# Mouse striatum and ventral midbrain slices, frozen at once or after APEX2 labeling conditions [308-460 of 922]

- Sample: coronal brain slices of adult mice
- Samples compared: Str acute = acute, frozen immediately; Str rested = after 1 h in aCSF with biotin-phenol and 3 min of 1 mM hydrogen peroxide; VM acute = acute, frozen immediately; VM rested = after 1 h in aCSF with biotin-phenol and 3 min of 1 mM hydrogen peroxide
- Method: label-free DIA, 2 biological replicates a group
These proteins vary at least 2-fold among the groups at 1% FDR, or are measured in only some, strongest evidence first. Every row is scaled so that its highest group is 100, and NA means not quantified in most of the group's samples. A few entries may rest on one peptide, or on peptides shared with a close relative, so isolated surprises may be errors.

- Mllt11, Protein AF1q [P97783] | Str acute = 93, Str rested = 42, VM acute = 100, VM rested = 29
- Unc5b, Netrin receptor UNC5B [Q8K1S3] | Str acute = 26, Str rested = 41, VM acute = 90, VM rested = 100
- Cpm, Carboxypeptidase M [Q80V42] | Str acute = 33, Str rested = 39, VM acute = 92, VM rested = 100
- Nrip2, Nuclear receptor-interacting protein 2 [Q9JHR9] | Str acute = 37, Str rested = 37, VM acute = 100, VM rested = 98
- Plaat3, Phospholipase A and acyltransferase 3 [Q8R3U1] | Str acute = 30, Str rested = 34, VM acute = 78, VM rested = 100
- Kcna2, Potassium voltage-gated channel subfamily A member 2 [P63141] | Str acute = 36, Str rested = 42, VM acute = 92, VM rested = 100
- Pex5l, PEX5-related protein [Q8C437] | Str acute = 41, Str rested = 40, VM acute = 98, VM rested = 100
- Entpd5, Ectonucleoside triphosphate diphosphohydrolase 5 [Q9WUZ9] | Str acute = 33, Str rested = 42, VM acute = 100, VM rested = 91
- Tf, Serotransferrin [Q921I1] | Str acute = 50, Str rested = 32, VM acute = 100, VM rested = 73
- H1-1, Histone H1.1 [P43275] | Str acute = 96, Str rested = 100, VM acute = 31, VM rested = 30
- Macrod1, ADP-ribose glycohydrolase MACROD1 [Q922B1] | Str acute = 37, Str rested = 45, VM acute = 83, VM rested = 100
- Ezr, Ezrin [P31977] | Str acute = 99, Str rested = 100, VM acute = 19, VM rested = 77
- Cyth2, Cytohesin-2 [P63034] | Str acute = 100, Str rested = 89, VM acute = 40, VM rested = 38
- Cttnbp2, Cortactin-binding protein 2 [B9EJA2] | Str acute = 100, Str rested = 88, VM acute = 35, VM rested = 35
- Ptprs, Receptor-type tyrosine-protein phosphatase S [B0V2N1] | Str acute = 92, Str rested = 100, VM acute = 38, VM rested = 42
- Pls1, Plastin-1 [Q3V0K9] | Str acute = 33, Str rested = 39, VM acute = 90, VM rested = 100
- Endod1, Endonuclease domain-containing 1 protein [Q8C522] | Str acute = 38, Str rested = 44, VM acute = 92, VM rested = 100
- Cygb, Cytoglobin [Q9CX80] | Str acute = 38, Str rested = 37, VM acute = 100, VM rested = 85
- Kank4, KN motif and ankyrin repeat domain-containing protein 4 [Q6P9J5] | Str acute = 32, Str rested = 32, VM acute = 99, VM rested = 100
- Hcn2, Potassium/sodium hyperpolarization-activated cyclic nucleotide-gated channel 2 [O88703] | Str acute = 35, Str rested = 34, VM acute = 86, VM rested = 100
- Abcb9, ABC-type oligopeptide transporter ABCB9 [Q9JJ59] | Str acute = 36, Str rested = 41, VM acute = 89, VM rested = 100
- Gria3, Glutamate receptor 3 [Q9Z2W9] | Str acute = 100, Str rested = 98, VM acute = 51, VM rested = 39
- Bcam, Basal cell adhesion molecule [Q9R069] | Str acute = 38, Str rested = 40, VM acute = 91, VM rested = 100
- Ina, Alpha-internexin [P46660] | Str acute = 37, Str rested = 47, VM acute = 94, VM rested = 100
- Gpr37, Prosaposin receptor GPR37 [Q9QY42] | Str acute = 35, Str rested = 42, VM acute = 95, VM rested = 100
- Acan, Aggrecan core protein [Q61282] | Str acute = 38, Str rested = 37, VM acute = 93, VM rested = 100
- Serpinh1, Serpin H1 [P19324] | Str acute = 43, Str rested = 37, VM acute = 87, VM rested = 100
- Adss1, Adenylosuccinate synthetase isozyme 1 [P28650] | Str acute = 37, Str rested = 37, VM acute = 89, VM rested = 100
- Tsc22d3, TSC22 domain family protein 3 [Q9Z2S7] | Str acute = 38, Str rested = 44, VM acute = 100, VM rested = 82
- Nat14, Probable N-acetyltransferase 14 [Q8BVG8] | Str acute = 95, Str rested = 100, VM acute = 40, VM rested = 50
- Ptcd3, Small ribosomal subunit protein mS39 [Q14C51] | Str acute = 30, Str rested = 90, VM acute = 88, VM rested = 100
- Mfsd4a, Major facilitator superfamily domain-containing protein 4A [Q6PDC8] | Str acute = 100, Str rested = 96, VM acute = 35, VM rested = 33
- Cdkl5, Cyclin-dependent kinase-like 5 [Q3UTQ8] | Str acute = 100, Str rested = 77, VM acute = 26, VM rested = 18
- Tgfb1i1, Transforming growth factor beta-1-induced transcript 1 protein [Q62219] | Str acute = 33, Str rested = 33, VM acute = 96, VM rested = 100
- Aspa, Aspartoacylase [Q8R3P0] | Str acute = 36, Str rested = 43, VM acute = 86, VM rested = 100
- Mars1, Methionine--tRNA ligase, cytoplasmic [Q68FL6] | Str acute = 75, Str rested = 100, VM acute = 40, VM rested = 41
- Miga2, Mitoguardin 2 [Q8BK03] | Str acute = 36, Str rested = 23, VM acute = 100, VM rested = 98
- Lrrtm3, Leucine-rich repeat transmembrane neuronal protein 3 [Q8BZ81] | Str acute = 100, Str rested = 96, VM acute = 30, VM rested = 22
- Itga3, Integrin alpha-3 [Q62470] | Str acute = 36, Str rested = 37, VM acute = 96, VM rested = 100
- Golga7, Golgin subfamily A member 7 [Q91W53] | Str acute = 37, Str rested = 48, VM acute = 100, VM rested = 100
- Ncan, Neurocan core protein [P55066] | Str acute = 99, Str rested = 100, VM acute = 38, VM rested = 39
- Crym, Ketimine reductase mu-crystallin [O54983] | Str acute = 100, Str rested = 98, VM acute = 36, VM rested = 40
- Gria4, Glutamate receptor 4 [Q9Z2W8] | Str acute = 40, Str rested = 43, VM acute = 100, VM rested = 89
- Kndc1, Kinase non-catalytic C-lobe domain-containing protein 1 [Q0KK55] | Str acute = 39, Str rested = 29, VM acute = 100, VM rested = 99
- Eml2, Echinoderm microtubule-associated protein-like 2 [Q7TNG5] | Str acute = 39, Str rested = 39, VM acute = 100, VM rested = 94
- Pld1, Phospholipase D1 [Q9Z280] | Str acute = 36, Str rested = 41, VM acute = 88, VM rested = 100
- Fbxo2, F-box only protein 2 [Q80UW2] | Str acute = 42, Str rested = 44, VM acute = 100, VM rested = 94
- Rcan2, Calcipressin-2 [Q9JHG2] | Str acute = 27, Str rested = 25, VM acute = 100, VM rested = 57
- Mtmr10, Myotubularin-related protein 10 [Q7TPM9] | Str acute = 23, Str rested = 32, VM acute = 82, VM rested = 100
- Sorcs1, VPS10 domain-containing receptor SorCS1 [Q9JLC4] | Str acute = 100, Str rested = 61, VM acute = 54, VM rested = 31
- Bcat1, Branched-chain-amino-acid aminotransferase, cytosolic [P24288] | Str acute = 41, Str rested = 45, VM acute = 100, VM rested = 99
- Gpc4, Glypican-4 [P51655] | Str acute = 90, Str rested = 100, VM acute = 35, VM rested = 34
- Rcn1, Reticulocalbin-1 [Q05186] | Str acute = 100, Str rested = 98, VM acute = 35, VM rested = 37
- Phactr3, Phosphatase and actin regulator 3 [Q8BYK5] | Str acute = 100, Str rested = 65, VM acute = 24, VM rested = 20
- Ankrd34b, Ankyrin repeat domain-containing protein 34B [Q3UUF8] | Str acute = 43, Str rested = 39, VM acute = 100, VM rested = 81
- Itpr1, Inositol 1,4,5-trisphosphate-gated calcium channel ITPR1 [P11881] | Str acute = 97, Str rested = 100, VM acute = 36, VM rested = 44
- Igsf1, Immunoglobulin superfamily member 1 [Q7TQA1] | Str acute = 30, Str rested = 34, VM acute = 92, VM rested = 100
- Abtb3, Ankyrin repeat- and BTB/POZ domain-containing protein 3 [Q6GQW0] | Str acute = 23, Str rested = 50, VM acute = 63, VM rested = 100
- Mta1, Metastasis-associated protein MTA1 [Q8K4B0] | Str acute = 100, Str rested = 92, VM acute = 44, VM rested = 36
- Tmem132a, Transmembrane protein 132A [Q922P8] | Str acute = 100, Str rested = 92, VM acute = 47, VM rested = 37
- Rps6ka5, Ribosomal protein S6 kinase alpha-5 [Q8C050] | Str acute = 100, Str rested = 92, VM acute = 38, VM rested = 42
- Mog, Myelin-oligodendrocyte glycoprotein [Q61885] | Str acute = 35, Str rested = 42, VM acute = 97, VM rested = 100
- Cnp, 2',3'-cyclic-nucleotide 3'-phosphodiesterase [P16330] | Str acute = 35, Str rested = 43, VM acute = 85, VM rested = 100
- Mtss1, Protein MTSS 1 [Q8R1S4] | Str acute = 38, Str rested = 31, VM acute = 100, VM rested = 67
- Clic6, Chloride intracellular channel protein 6 [Q8BHB9] | Str acute = 100, Str rested = 87, VM acute = 27, VM rested = 33
- Llgl1, Lethal(2) giant larvae protein homolog 1 [Q80Y17] | Str acute = 41, Str rested = 45, VM acute = 90, VM rested = 100
- Rasal1, RasGAP-activating-like protein 1 [Q9Z268] | Str acute = 93, Str rested = 100, VM acute = 33, VM rested = 46
- Arl10, ADP-ribosylation factor-like protein 10 [Q9QXJ4] | Str acute = 27, Str rested = 43, VM acute = 95, VM rested = 100
- Ephb2, Ephrin type-B receptor 2 [P54763] | Str acute = 39, Str rested = 41, VM acute = 92, VM rested = 100
- Mark2, Serine/threonine-protein kinase MARK2 [Q05512] | Str acute = 100, Str rested = 92, VM acute = 37, VM rested = 37
- Nptxr, Neuronal pentraxin receptor [Q99J85] | Str acute = 100, Str rested = 91, VM acute = 37, VM rested = 43
- Crtc1, CREB-regulated transcription coactivator 1 [Q68ED7] | Str acute = 100, Str rested = 66, VM acute = 53, VM rested = 31
- Sipa1l3, Signal-induced proliferation-associated 1-like protein 3 [G3X9J0] | Str acute = 100, Str rested = 62, VM acute = 51, VM rested = 29
- Gja1, Gap junction alpha-1 protein [P23242] | Str acute = 40, Str rested = 39, VM acute = 100, VM rested = 86
- Pafah1b3, Platelet-activating factor acetylhydrolase IB subunit alpha1 [Q61205] | Str acute = 43, Str rested = 45, VM acute = 100, VM rested = 96
- Lrrn1, Leucine-rich repeat neuronal protein 1 [Q61809] | Str acute = 33, Str rested = 44, VM acute = 100, VM rested = 100
- Rtn4rl2, Reticulon-4 receptor-like 2 [Q7M6Z0] | Str acute = 99, Str rested = 100, VM acute = 42, VM rested = 34
- Strn, Striatin [O55106] | Str acute = 100, Str rested = 78, VM acute = 38, VM rested = 34
- Mta2, Metastasis-associated protein MTA2 [Q9R190] | Str acute = 100, Str rested = 84, VM acute = 39, VM rested = 45
- Slc6a4, Sodium-dependent serotonin transporter [Q60857] | Str acute = 40, Str rested = 44, VM acute = 99, VM rested = 100
- Csrp2, Cysteine and glycine-rich protein 2 [P97314] | Str acute = 27, Str rested = 27, VM acute = 94, VM rested = 100
- Cavin3, Caveolae-associated protein 3 [Q91VJ2] | Str acute = 34, Str rested = 33, VM acute = 80, VM rested = 100
- Phlda3, Pleckstrin homology-like domain family A member 3 [Q9WV95] | Str acute = 23, Str rested = 32, VM acute = 100, VM rested = 70
- Litaf, Lipopolysaccharide-induced tumor necrosis factor-alpha factor homolog [Q9JLJ0] | Str acute = 34, Str rested = 40, VM acute = 80, VM rested = 100
- Glipr2, Golgi-associated plant pathogenesis-related protein 1 [Q9CYL5] | Str acute = 35, Str rested = 57, VM acute = 100, VM rested = 94
- Pnpla6, Patatin-like phospholipase domain-containing protein 6 [Q3TRM4] | Str acute = 38, Str rested = 39, VM acute = 100, VM rested = 100
- Ckap4, Cytoskeleton-associated protein 4 [Q8BMK4] | Str acute = 37, Str rested = 43, VM acute = 84, VM rested = 100
- Chrna4, Neuronal acetylcholine receptor subunit alpha-4 [O70174] | Str acute = 47, Str rested = 39, VM acute = 100, VM rested = 95
- Abca2, ATP-binding cassette sub-family A member 2 [P41234] | Str acute = 36, Str rested = 48, VM acute = 96, VM rested = 100
- Nacad, NAC-alpha domain-containing protein 1 [Q5SWP3] | Str acute = 47, Str rested = 33, VM acute = 100, VM rested = 77
- Itch, E3 ubiquitin-protein ligase Itchy [Q8C863] | Str acute = 28, Str rested = 24, VM acute = 68, VM rested = 100
- Slc16a1, Monocarboxylate transporter 1 [P53986] | Str acute = 31, Str rested = 40, VM acute = 100, VM rested = 95
- Atp2b1, Plasma membrane calcium-transporting ATPase 1 [G5E829] | Str acute = 97, Str rested = 100, VM acute = 39, VM rested = 35
- Lpar1, Lysophosphatidic acid receptor 1 [P61793] | Str acute = 41, Str rested = 37, VM acute = 100, VM rested = 69
- Ociad2, OCIA domain-containing protein 2 [Q9D8W7] | Str acute = 93, Str rested = 100, VM acute = 36, VM rested = 45
- Nedd4l, E3 ubiquitin-protein ligase NEDD4-like [Q8CFI0] | Str acute = 100, Str rested = 88, VM acute = 40, VM rested = 39
- Elavl2, ELAV-like protein 2 [Q60899] | Str acute = 44, Str rested = 40, VM acute = 100, VM rested = 89
- Cpsf6, Cleavage and polyadenylation specificity factor subunit 6 [Q6NVF9] | Str acute = 100, Str rested = 95, VM acute = 41, VM rested = 49
- Kcnd2, A-type voltage-gated potassium channel KCND2 [Q9Z0V2] | Str acute = 91, Str rested = 100, VM acute = 38, VM rested = 44
- Echdc2, Enoyl-CoA hydratase domain-containing protein 2, mitochondrial [Q3TLP5] | Str acute = 36, Str rested = 43, VM acute = 95, VM rested = 100
- Sv2b, Synaptic vesicle glycoprotein 2B [Q63564] | Str acute = 95, Str rested = 100, VM acute = 42, VM rested = 38
- Plin3, Perilipin-3 [Q9DBG5] | Str acute = 33, Str rested = 32, VM acute = 100, VM rested = 75
- Cobl, Protein cordon-bleu [Q5NBX1] | Str acute = 100, Str rested = 69, VM acute = 22, VM rested = 24
- Pdlim1, PDZ and LIM domain protein 1 [O70400] | Str acute = 35, Str rested = 34, VM acute = 100, VM rested = 97
- Ntrk3, NT-3 growth factor receptor [Q6VNS1] | Str acute = 100, Str rested = 86, VM acute = 41, VM rested = 40
- Sirt2, NAD-dependent protein deacetylase sirtuin-2 [Q8VDQ8] | Str acute = 38, Str rested = 45, VM acute = 89, VM rested = 100
- Rhog, Rho-related GTP-binding protein RhoG [P84096] | Str acute = 42, Str rested = 53, VM acute = 89, VM rested = 100
- Dlk1, Protein delta homolog 1 [Q09163] | Str acute = 40, Str rested = 33, VM acute = 91, VM rested = 100
- Cyfip2, Cytoplasmic FMR1-interacting protein 2 [Q5SQX6] | Str acute = 92, Str rested = 100, VM acute = 43, VM rested = 54
- Rwdd2a, RWD domain-containing protein 2A [Q9D9S3] | Str acute = 37, Str rested = 40, VM acute = 91, VM rested = 100
- Erap1, Endoplasmic reticulum aminopeptidase 1 [Q9EQH2] | Str acute = 34, Str rested = 31, VM acute = 83, VM rested = 100
- Pars2, Probable proline--tRNA ligase, mitochondrial [Q8CFI5] | Str acute = 94, Str rested = 100, VM acute = 39, VM rested = 45
- Serpine2, Glia-derived nexin [Q07235] | Str acute = 61, Str rested = 40, VM acute = 100, VM rested = 69
- Abca5, Cholesterol transporter ABCA5 [Q8K448] | Str acute = 40, Str rested = 41, VM acute = 99, VM rested = 100
- Nrgn, Neurogranin [P60761] | Str acute = 100, Str rested = 82, VM acute = 45, VM rested = 35
- Actr3b, Actin-related protein 3B [Q641P0] | Str acute = 100, Str rested = 96, VM acute = 41, VM rested = 47
- Thumpd1, THUMP domain-containing protein 1 [Q99J36] | Str acute = 100, Str rested = 78, VM acute = 46, VM rested = 39
- Cda, Cytidine deaminase [P56389] | Str acute = 42, Str rested = 41, VM acute = 100, VM rested = 96
- Cd63, CD63 antigen [P41731] | Str acute = 32, Str rested = 47, VM acute = 85, VM rested = 100
- Enpp6, Glycerophosphocholine cholinephosphodiesterase ENPP6 [Q8BGN3] | Str acute = 38, Str rested = 48, VM acute = 83, VM rested = 100
- Slc2a1, Solute carrier family 2, facilitated glucose transporter member 1 [P17809] | Str acute = 45, Str rested = 45, VM acute = 100, VM rested = 94
- Cck, Cholecystokinin [P09240] | Str acute = 100, Str rested = 96, VM acute = 43, VM rested = 39
- Cenpv, Centromere protein V [Q9CXS4] | Str acute = 100, Str rested = 97, VM acute = 43, VM rested = 47
- Adcy1, Adenylate cyclase type 1 [O88444] | Str acute = 96, Str rested = 100, VM acute = 37, VM rested = 47
- C1qtnf5, Complement C1q tumor necrosis factor-related protein 5 [Q8K479] | Str acute = 37, Str rested = 36, VM acute = 88, VM rested = 100
- Scn1a, Sodium channel protein type 1 subunit alpha [A2APX8] | Str acute = 39, Str rested = 43, VM acute = 100, VM rested = 95
- Iqgap2, Ras GTPase-activating-like protein IQGAP2 [Q3UQ44] | Str acute = 100, Str rested = 98, VM acute = 41, VM rested = 36
- Ntng1, Netrin-G1 [Q8R4G0] | Str acute = 100, Str rested = 85, VM acute = 45, VM rested = 38
- Rgs12, Regulator of G-protein signaling 12 [Q8CGE9] | Str acute = 100, Str rested = 83, VM acute = 40, VM rested = 31
- Csrp1, Cysteine and glycine-rich protein 1 [P97315] | Str acute = 43, Str rested = 47, VM acute = 91, VM rested = 100
- Gatad2b, Transcriptional repressor p66-beta [Q8VHR5] | Str acute = 100, Str rested = 67, VM acute = 39, VM rested = 35
- Cfap36, Cilia- and flagella-associated protein 36 [Q8C6E0] | Str acute = 39, Str rested = 39, VM acute = 100, VM rested = 94
- Mest, Mesoderm-specific transcript protein [Q07646] | Str acute = 87, Str rested = 100, VM acute = 37, VM rested = 53
- Epha4, Ephrin type-A receptor 4 [Q03137] | Str acute = 95, Str rested = 100, VM acute = 41, VM rested = 47
- Rbfox1, RNA binding protein fox-1 homolog 1 [Q9JJ43] | Str acute = 100, Str rested = 90, VM acute = 54, VM rested = 42
- Clic4, Chloride intracellular channel protein 4 [Q9QYB1] | Str acute = 41, Str rested = 46, VM acute = 92, VM rested = 100
- Tmem127, Transmembrane protein 127 [Q8BGP5] | Str acute = 44, Str rested = 49, VM acute = 88, VM rested = 100
- Septin4, Septin-4 [P28661] | Str acute = 42, Str rested = 46, VM acute = 99, VM rested = 100
- Rbfox3, RNA binding protein fox-1 homolog 3 [Q8BIF2] | Str acute = 90, Str rested = 100, VM acute = 45, VM rested = 34
- Mtr, Methionine synthase [A6H5Y3] | Str acute = 100, Str rested = 71, VM acute = 36, VM rested = 35
- Stx2, Syntaxin-2 [P50279] | Str acute = 31, Str rested = 30, VM acute = 71, VM rested = 100
- Ggact, Gamma-glutamylaminecyclotransferase [Q923B0] | Str acute = 41, Str rested = 39, VM acute = 100, VM rested = 91
- Xkr4, XK-related protein 4 [Q5GH67] | Str acute = 89, Str rested = 100, VM acute = 38, VM rested = 50
- Gda, Guanine deaminase [Q9R111] | Str acute = 99, Str rested = 100, VM acute = 42, VM rested = 47
- Gjc3, Gap junction gamma-3 protein [Q921C1] | Str acute = 42, Str rested = 48, VM acute = 100, VM rested = 98
- Hnrnpa0, Heterogeneous nuclear ribonucleoprotein A0 [Q9CX86] | Str acute = 100, Str rested = 82, VM acute = 48, VM rested = 43
- Dgkz, Diacylglycerol kinase zeta [Q80UP3] | Str acute = 99, Str rested = 100, VM acute = 47, VM rested = 45
- Micu1, Calcium uptake protein 1, mitochondrial [Q8VCX5] | Str acute = 86, Str rested = 100, VM acute = 35, VM rested = 48
- Elfn1, Protein ELFN1 [Q8C8T7] | Str acute = 51, Str rested = 34, VM acute = 100, VM rested = 49
- Kctd8, BTB/POZ domain-containing protein KCTD8 [Q50H33] | Str acute = 37, Str rested = 34, VM acute = 100, VM rested = 71
- Ttc9b, Tetratricopeptide repeat protein 9B [Q9D6E4] | Str acute = 97, Str rested = 100, VM acute = 39, VM rested = 40
- Il1rap, Interleukin-1 receptor accessory protein [Q61730] | Str acute = 43, Str rested = 49, VM acute = 98, VM rested = 100
- Kiaa1210, Acrosomal protein KIAA1210 [E9Q0C6] | Str acute = 37, Str rested = 39, VM acute = 100, VM rested = 91